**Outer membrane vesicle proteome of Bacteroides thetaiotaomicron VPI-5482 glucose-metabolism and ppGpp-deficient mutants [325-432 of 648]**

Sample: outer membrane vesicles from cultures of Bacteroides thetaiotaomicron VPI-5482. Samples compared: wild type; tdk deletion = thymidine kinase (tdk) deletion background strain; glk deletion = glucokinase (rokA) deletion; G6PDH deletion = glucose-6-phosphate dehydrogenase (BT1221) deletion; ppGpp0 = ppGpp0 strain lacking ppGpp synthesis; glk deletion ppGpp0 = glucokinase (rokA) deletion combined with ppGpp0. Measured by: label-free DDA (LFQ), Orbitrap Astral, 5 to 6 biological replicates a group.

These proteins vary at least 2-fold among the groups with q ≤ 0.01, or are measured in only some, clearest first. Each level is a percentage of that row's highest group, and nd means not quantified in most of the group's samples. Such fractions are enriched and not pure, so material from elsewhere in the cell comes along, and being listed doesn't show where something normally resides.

SusC homolog (BT_3240): wild type = 100, tdk deletion = 99, glk deletion = 95, G6PDH deletion = 52, ppGpp0 = 76, glk deletion ppGpp0 = 30; zf-RING_7 domain-containing protein (BT_0883): wild type = 22, tdk deletion = 10, glk deletion = nd, G6PDH deletion = 25, ppGpp0 = 100, glk deletion ppGpp0 = nd; BIG2 domain-containing protein (BT_4605): wild type = 27, tdk deletion = 21, glk deletion = 19, G6PDH deletion = 100, ppGpp0 = 34, glk deletion ppGpp0 = 22; Lipoprotein (BT_3436): wild type = 80, tdk deletion = 88, glk deletion = 34, G6PDH deletion = 45, ppGpp0 = 100, glk deletion ppGpp0 = 25; OMP_b-brl domain-containing protein (BT_1558): wild type = 27, tdk deletion = 26, glk deletion = 46, G6PDH deletion = 100, ppGpp0 = 25, glk deletion ppGpp0 = 31; SusD homolog (BT_3157): wild type = 46, tdk deletion = 50, glk deletion = 100, G6PDH deletion = 31, ppGpp0 = 41, glk deletion ppGpp0 = 91; SusC homolog (BT_3505): wild type = 69, tdk deletion = 89, glk deletion = 100, G6PDH deletion = 60, ppGpp0 = 33, glk deletion ppGpp0 = 93; SusD homolog (BT_3241): wild type = 92, tdk deletion = 85, glk deletion = 100, G6PDH deletion = 44, ppGpp0 = 79, glk deletion ppGpp0 = 31.
Major outer membrane protein OmpA (BT_3852): wild type = 43, tdk deletion = 38, glk deletion = 41, G6PDH deletion = 100, ppGpp0 = 46, glk deletion ppGpp0 = 31; SusD homolog (BT_0273): wild type = 62, tdk deletion = 29, glk deletion = 35, G6PDH deletion = 33, ppGpp0 = 100, glk deletion ppGpp0 = 52; SusD homolog (BT_4708): wild type = 83, tdk deletion = 100, glk deletion = 72, G6PDH deletion = nd, ppGpp0 = 97, glk deletion ppGpp0 = 19; Superoxide dismutase (EC 1.15.1.1) (BT_0655): wild type = 34, tdk deletion = 42, glk deletion = 89, G6PDH deletion = 100, ppGpp0 = 33, glk deletion ppGpp0 = 81; DUF4843 domain-containing protein (BT_3273): wild type = 83, tdk deletion = 77, glk deletion = 31, G6PDH deletion = 97, ppGpp0 = 100, glk deletion ppGpp0 = 40; Lipoprotein (BT_0172): wild type = 70, tdk deletion = 67, glk deletion = 26, G6PDH deletion = 100, ppGpp0 = 68, glk deletion ppGpp0 = 20; NigD-like protein (BT_0177): wild type = 80, tdk deletion = 80, glk deletion = 30, G6PDH deletion = 51, ppGpp0 = 100, glk deletion ppGpp0 = 50; SusD homolog (BT_4471): wild type = 74, tdk deletion = 77, glk deletion = 30, G6PDH deletion = 56, ppGpp0 = 100, glk deletion ppGpp0 = 25.
Fructose-bisphosphate aldolase (BT_1691): wild type = 37, tdk deletion = 11, glk deletion = nd, G6PDH deletion = 36, ppGpp0 = 100, glk deletion ppGpp0 = 10; SusC homolog (BT_4671): wild type = nd, tdk deletion = 13, glk deletion = 70, G6PDH deletion = nd, ppGpp0 = nd, glk deletion ppGpp0 = 100; Two-component system sensor histidine kinase/response regulator, hybrid (One component system) (BT_2391): wild type = 100, tdk deletion = 84, glk deletion = 19, G6PDH deletion = 77, ppGpp0 = 78, glk deletion ppGpp0 = nd; SusD homolog (BT_4082): wild type = 50, tdk deletion = 46, glk deletion = 100, G6PDH deletion = 27, ppGpp0 = 64, glk deletion ppGpp0 = 60; 2,6-beta-D-fructofuranosidase (BT_3082): wild type = 54, tdk deletion = 58, glk deletion = 60, G6PDH deletion = 15, ppGpp0 = 31, glk deletion ppGpp0 = 100; Tetratricopeptide repeat family protein (BT_2663): wild type = 23, tdk deletion = 21, glk deletion = 52, G6PDH deletion = 100, ppGpp0 = 12, glk deletion ppGpp0 = 41; DUF5013 domain-containing protein (BT_3159): wild type = 42, tdk deletion = 46, glk deletion = 100, G6PDH deletion = 32, ppGpp0 = 48, glk deletion ppGpp0 = 92; Putative secretory protein (BT_3964): wild type = 58, tdk deletion = 64, glk deletion = 100, G6PDH deletion = 28, ppGpp0 = 48, glk deletion ppGpp0 = 86.
DUF4625 domain-containing protein (BT_1419): wild type = 100, tdk deletion = 70, glk deletion = 19, G6PDH deletion = 88, ppGpp0 = 96, glk deletion ppGpp0 = nd; Substrate import-associated zinc metallohydrolase lipoprotein (BT_3242): wild type = 100, tdk deletion = 93, glk deletion = 98, G6PDH deletion = 43, ppGpp0 = 89, glk deletion ppGpp0 = 30; CTP synthase (pyrG): wild type = 13, tdk deletion = nd, glk deletion = 6, G6PDH deletion = nd, ppGpp0 = 100, glk deletion ppGpp0 = nd; Carbohydrate-binding domain-containing protein (BT_1796): wild type = 99, tdk deletion = 86, glk deletion = 29, G6PDH deletion = 61, ppGpp0 = 100, glk deletion ppGpp0 = 21; Putative galactose oxidase (BT_4632): wild type = 100, tdk deletion = 97, glk deletion = 71, G6PDH deletion = 25, ppGpp0 = 92, glk deletion ppGpp0 = 33; SusC homolog (BT_2820): wild type = 37, tdk deletion = 45, glk deletion = 100, G6PDH deletion = 42, ppGpp0 = 36, glk deletion ppGpp0 = 87; SusC homolog (BT_2952): wild type = 34, tdk deletion = 32, glk deletion = 59, G6PDH deletion = 100, ppGpp0 = 40, glk deletion ppGpp0 = 58; Chaperone protein HtpG (htpG): wild type = 24, tdk deletion = nd, glk deletion = 2, G6PDH deletion = nd, ppGpp0 = 100, glk deletion ppGpp0 = nd.
Putative N-acetylmuramoyl-L-alanine amidase amiA (BT_2141): wild type = 40, tdk deletion = 36, glk deletion = 49, G6PDH deletion = 100, ppGpp0 = 40, glk deletion ppGpp0 = 47; Lipocalin-like domain-containing protein (BT_2083): wild type = 26, tdk deletion = 19, glk deletion = 54, G6PDH deletion = 100, ppGpp0 = 23, glk deletion ppGpp0 = 50; Beta-hexosaminidase (BT_3178): wild type = 22, tdk deletion = 21, glk deletion = 100, G6PDH deletion = 17, ppGpp0 = 20, glk deletion ppGpp0 = 51; Peptidase S26A, signal peptidase (BT_2193): wild type = 60, tdk deletion = 68, glk deletion = 22, G6PDH deletion = 22, ppGpp0 = 100, glk deletion ppGpp0 = nd; DUF4840 domain-containing protein (BT_1287): wild type = 46, tdk deletion = 42, glk deletion = 100, G6PDH deletion = 23, ppGpp0 = 61, glk deletion ppGpp0 = 100; Putative patatin-like protein (BT_1283): wild type = 33, tdk deletion = 42, glk deletion = 100, G6PDH deletion = nd, ppGpp0 = 28, glk deletion ppGpp0 = 51; SusD homolog (BT_0484): wild type = 40, tdk deletion = 49, glk deletion = 100, G6PDH deletion = 80, ppGpp0 = 29, glk deletion ppGpp0 = 76; OMP_b-brl_2 domain-containing protein (BT_0646): wild type = 90, tdk deletion = 94, glk deletion = 35, G6PDH deletion = 53, ppGpp0 = 100, glk deletion ppGpp0 = 49.
Flavodoxin (BT_1395): wild type = 77, tdk deletion = 85, glk deletion = 19, G6PDH deletion = 41, ppGpp0 = 100, glk deletion ppGpp0 = nd; Putative periplasmic protease (BT_0154): wild type = 38, tdk deletion = 21, glk deletion = 45, G6PDH deletion = 100, ppGpp0 = 34, glk deletion ppGpp0 = 35; DUF5003 domain-containing protein (BT_0064): wild type = 86, tdk deletion = 60, glk deletion = 32, G6PDH deletion = 43, ppGpp0 = 100, glk deletion ppGpp0 = 19; DUF4136 domain-containing protein (BT_2437): wild type = 35, tdk deletion = 36, glk deletion = 39, G6PDH deletion = 100, ppGpp0 = 45, glk deletion ppGpp0 = 56; RHS repeat protein (BT_0656): wild type = 43, tdk deletion = 45, glk deletion = 96, G6PDH deletion = 99, ppGpp0 = 41, glk deletion ppGpp0 = 100; SusD homolog (BT_0141): wild type = 77, tdk deletion = 69, glk deletion = 35, G6PDH deletion = 37, ppGpp0 = 100, glk deletion ppGpp0 = 35; SusC homolog (BT_3670): wild type = 12, tdk deletion = 19, glk deletion = 61, G6PDH deletion = 100, ppGpp0 = 47, glk deletion ppGpp0 = 31; IPT/TIG domain-containing protein (BT_3492): wild type = 19, tdk deletion = 29, glk deletion = 100, G6PDH deletion = 35, ppGpp0 = 40, glk deletion ppGpp0 = 75.
Lipoprotein (BT_4056): wild type = 100, tdk deletion = 81, glk deletion = 28, G6PDH deletion = 81, ppGpp0 = 92, glk deletion ppGpp0 = nd; SusC homolog (BT_2461): wild type = 20, tdk deletion = 25, glk deletion = 100, G6PDH deletion = 37, ppGpp0 = nd, glk deletion ppGpp0 = 37; Porin (BT_0328): wild type = 44, tdk deletion = 38, glk deletion = 34, G6PDH deletion = 100, ppGpp0 = 49, glk deletion ppGpp0 = 57; Galactose-binding-like protein (BT_3158): wild type = 44, tdk deletion = 54, glk deletion = 99, G6PDH deletion = 36, ppGpp0 = 58, glk deletion ppGpp0 = 100; Putative outer membrane protein (BT_0954): wild type = 13, tdk deletion = 8, glk deletion = 44, G6PDH deletion = 100, ppGpp0 = nd, glk deletion ppGpp0 = 42; SusC homolog (BT_3475): wild type = 52, tdk deletion = 67, glk deletion = 100, G6PDH deletion = 34, ppGpp0 = 34, glk deletion ppGpp0 = 48; DUF4988 domain-containing protein (BT_1502): wild type = 62, tdk deletion = 69, glk deletion = 44, G6PDH deletion = 100, ppGpp0 = 89, glk deletion ppGpp0 = 36; Chaperone protein ClpB (clpB): wild type = 17, tdk deletion = 18, glk deletion = nd, G6PDH deletion = 19, ppGpp0 = 100, glk deletion ppGpp0 = 7.
Flavodoxin-like protein (BT_3857): wild type = 17, tdk deletion = 13, glk deletion = 100, G6PDH deletion = nd, ppGpp0 = nd, glk deletion ppGpp0 = 63; SusC homolog (BT_3271): wild type = 85, tdk deletion = 75, glk deletion = 38, G6PDH deletion = 100, ppGpp0 = 92, glk deletion ppGpp0 = 44; Glutamate decarboxylase (EC 4.1.1.15) (BT_2570): wild type = 71, tdk deletion = 61, glk deletion = 13, G6PDH deletion = 80, ppGpp0 = 100, glk deletion ppGpp0 = 13; SusC homolog (BT_4168): wild type = 59, tdk deletion = 83, glk deletion = 100, G6PDH deletion = 40, ppGpp0 = 48, glk deletion ppGpp0 = 83; Bacterial Ig-like domain (Group 2) (BT_2041): wild type = 88, tdk deletion = 96, glk deletion = 43, G6PDH deletion = 49, ppGpp0 = 100, glk deletion ppGpp0 = 42; DUF4784_N domain-containing protein (BT_1856): wild type = 75, tdk deletion = 37, glk deletion = 11, G6PDH deletion = 40, ppGpp0 = 100, glk deletion ppGpp0 = 26; DUF4973 domain-containing protein (BT_3473): wild type = 89, tdk deletion = 100, glk deletion = 94, G6PDH deletion = 37, ppGpp0 = 85, glk deletion ppGpp0 = 48; Putative acylhydrolase (BT_0569): wild type = 41, tdk deletion = 36, glk deletion = 60, G6PDH deletion = 33, ppGpp0 = 48, glk deletion ppGpp0 = 100.
Endonuclease/exonuclease/phosphatase family (BT_3559): wild type = 82, tdk deletion = 78, glk deletion = 28, G6PDH deletion = 100, ppGpp0 = 78, glk deletion ppGpp0 = 32; Fimbrillin family protein (BT_3147): wild type = 63, tdk deletion = 65, glk deletion = 31, G6PDH deletion = 63, ppGpp0 = 100, glk deletion ppGpp0 = 42; Outer membrane efflux protein (BT_1695): wild type = 36, tdk deletion = 41, glk deletion = 90, G6PDH deletion = 100, ppGpp0 = 34, glk deletion ppGpp0 = 90; Putative vitamin B12 receptor (BT_1799): wild type = 99, tdk deletion = 96, glk deletion = 38, G6PDH deletion = 87, ppGpp0 = 100, glk deletion ppGpp0 = 34; OMP_b-brl_2 domain-containing protein (BT_4721): wild type = 32, tdk deletion = 29, glk deletion = 40, G6PDH deletion = 100, ppGpp0 = 37, glk deletion ppGpp0 = 50; DUF4855 domain-containing protein (BT_3591): wild type = 100, tdk deletion = 100, glk deletion = 34, G6PDH deletion = 30, ppGpp0 = 69, glk deletion ppGpp0 = 35; GGGtGRT protein (BT_0173): wild type = 29, tdk deletion = 21, glk deletion = nd, G6PDH deletion = 20, ppGpp0 = 100, glk deletion ppGpp0 = 6; DUF4465 domain-containing protein (BT_1957): wild type = 100, tdk deletion = 80, glk deletion = 21, G6PDH deletion = 44, ppGpp0 = 76, glk deletion ppGpp0 = 30.
Putative cell surface protein (BT_1956): wild type = 89, tdk deletion = 83, glk deletion = 40, G6PDH deletion = 100, ppGpp0 = 85, glk deletion ppGpp0 = 49; Cycloisomaltooligosaccharide glucanotransferase (BT_3087): wild type = 56, tdk deletion = 53, glk deletion = 100, G6PDH deletion = 36, ppGpp0 = 53, glk deletion ppGpp0 = 97; Large ribosomal subunit protein uL6 (rplF): wild type = 22, tdk deletion = nd, glk deletion = nd, G6PDH deletion = 7, ppGpp0 = 100, glk deletion ppGpp0 = nd; BACON domain-containing protein (BT_2823): wild type = 39, tdk deletion = 44, glk deletion = 100, G6PDH deletion = 44, ppGpp0 = 33, glk deletion ppGpp0 = 70; OMP_b-brl_2 domain-containing protein (BT_0576): wild type = 61, tdk deletion = 54, glk deletion = 37, G6PDH deletion = 100, ppGpp0 = 58, glk deletion ppGpp0 = 32; OMP_b-brl domain-containing protein (BT_2438): wild type = 36, tdk deletion = 34, glk deletion = 48, G6PDH deletion = 100, ppGpp0 = 44, glk deletion ppGpp0 = 53; Putative outer membrane efflux protein (BT_2498): wild type = 62, tdk deletion = 59, glk deletion = 30, G6PDH deletion = 100, ppGpp0 = 49, glk deletion ppGpp0 = 39; Peptidyl-prolyl cis-trans isomerase (BT_3848): wild type = 72, tdk deletion = 66, glk deletion = 33, G6PDH deletion = 100, ppGpp0 = 74, glk deletion ppGpp0 = 49.
IPT/TIG domain-containing protein (BT_3482): wild type = 60, tdk deletion = 100, glk deletion = 80, G6PDH deletion = 34, ppGpp0 = 54, glk deletion ppGpp0 = 71; SusC homolog (BT_3090): wild type = 44, tdk deletion = 45, glk deletion = 99, G6PDH deletion = 37, ppGpp0 = 41, glk deletion ppGpp0 = 100; SusD homolog (BT_4169): wild type = 55, tdk deletion = 74, glk deletion = 100, G6PDH deletion = 43, ppGpp0 = 44, glk deletion ppGpp0 = 86; IPT/TIG domain-containing protein (BT_3476): wild type = 17, tdk deletion = 20, glk deletion = 100, G6PDH deletion = nd, ppGpp0 = 16, glk deletion ppGpp0 = 30; DNA gyrase subunit A (EC 5.6.2.2) (BT_0899): wild type = 68, tdk deletion = 87, glk deletion = 44, G6PDH deletion = 100, ppGpp0 = 22, glk deletion ppGpp0 = 59; DUF4361 domain-containing protein (BT_4083): wild type = 51, tdk deletion = 41, glk deletion = 100, G6PDH deletion = 29, ppGpp0 = 73, glk deletion ppGpp0 = 61; SusD homolog (BT_3520): wild type = 96, tdk deletion = 100, glk deletion = 68, G6PDH deletion = 41, ppGpp0 = 71, glk deletion ppGpp0 = 58; Small ribosomal subunit protein uS19 (rpsS): wild type = 14, tdk deletion = 11, glk deletion = nd, G6PDH deletion = 8, ppGpp0 = 100, glk deletion ppGpp0 = 8.
IPT/TIG domain-containing protein (BT_3504): wild type = 69, tdk deletion = 97, glk deletion = 96, G6PDH deletion = 73, ppGpp0 = 32, glk deletion ppGpp0 = 100; Putative alpha-1,6-mannanase (BT_2949): wild type = 60, tdk deletion = 68, glk deletion = 32, G6PDH deletion = 57, ppGpp0 = 100, glk deletion ppGpp0 = 47; SusD homolog (BT_3484): wild type = 64, tdk deletion = 83, glk deletion = 100, G6PDH deletion = 45, ppGpp0 = 42, glk deletion ppGpp0 = 65; SusC homolog (BT_2196): wild type = 83, tdk deletion = 100, glk deletion = 97, G6PDH deletion = 27, ppGpp0 = 56, glk deletion ppGpp0 = 64; SusC homolog (BT_1042): wild type = 41, tdk deletion = 51, glk deletion = 89, G6PDH deletion = 68, ppGpp0 = 61, glk deletion ppGpp0 = 100; Large ribosomal subunit protein bL12 (rplL): wild type = 32, tdk deletion = 22, glk deletion = nd, G6PDH deletion = 34, ppGpp0 = 100, glk deletion ppGpp0 = nd; FAS1 domain-containing protein (BT_0274): wild type = 47, tdk deletion = 29, glk deletion = 39, G6PDH deletion = 28, ppGpp0 = 100, glk deletion ppGpp0 = 62; DUF5124 domain-containing protein (BT_0275): wild type = 68, tdk deletion = 39, glk deletion = 48, G6PDH deletion = 61, ppGpp0 = 100, glk deletion ppGpp0 = 51.
Levanase (2,6-beta-D-fructofuranosidase) (BT_1765): wild type = 100, tdk deletion = 95, glk deletion = 42, G6PDH deletion = 67, ppGpp0 = 62, glk deletion ppGpp0 = 48; DUF3300 domain-containing protein (BT_2502): wild type = 37, tdk deletion = 37, glk deletion = 26, G6PDH deletion = 100, ppGpp0 = 44, glk deletion ppGpp0 = 33; SusD homolog (BT_0269): wild type = 42, tdk deletion = 15, glk deletion = 30, G6PDH deletion = 47, ppGpp0 = 100, glk deletion ppGpp0 = 23; SusD homolog (BT_3089): wild type = 72, tdk deletion = 61, glk deletion = 100, G6PDH deletion = 38, ppGpp0 = 92, glk deletion ppGpp0 = 100; Ferritin (EC 1.16.3.2) (BT_1373): wild type = 38, tdk deletion = 39, glk deletion = nd, G6PDH deletion = 24, ppGpp0 = 100, glk deletion ppGpp0 = 8; Putative metalloendopeptidase (BT_4391): wild type = 21, tdk deletion = 31, glk deletion = 36, G6PDH deletion = 100, ppGpp0 = 27, glk deletion ppGpp0 = 61; DUF4251 domain-containing protein (BT_0157): wild type = 32, tdk deletion = 31, glk deletion = 48, G6PDH deletion = 100, ppGpp0 = 42, glk deletion ppGpp0 = 45; Putative periplasmic protein (BT_0923): wild type = 67, tdk deletion = 56, glk deletion = 58, G6PDH deletion = 100, ppGpp0 = 59, glk deletion ppGpp0 = 30.
NigD-like protein (BT_4005): wild type = 58, tdk deletion = 45, glk deletion = 39, G6PDH deletion = 31, ppGpp0 = 100, glk deletion ppGpp0 = 46; DUF2807 domain-containing protein (BT_1534): wild type = 40, tdk deletion = 42, glk deletion = 47, G6PDH deletion = 71, ppGpp0 = 51, glk deletion ppGpp0 = 100; Putative modulator of DNA gyrase (BT_3649): wild type = 100, tdk deletion = 83, glk deletion = 31, G6PDH deletion = 52, ppGpp0 = 68, glk deletion ppGpp0 = 56; Chromosome partition protein Smc (BT_2272): wild type = 52, tdk deletion = 47, glk deletion = 24, G6PDH deletion = 37, ppGpp0 = 100, glk deletion ppGpp0 = 78.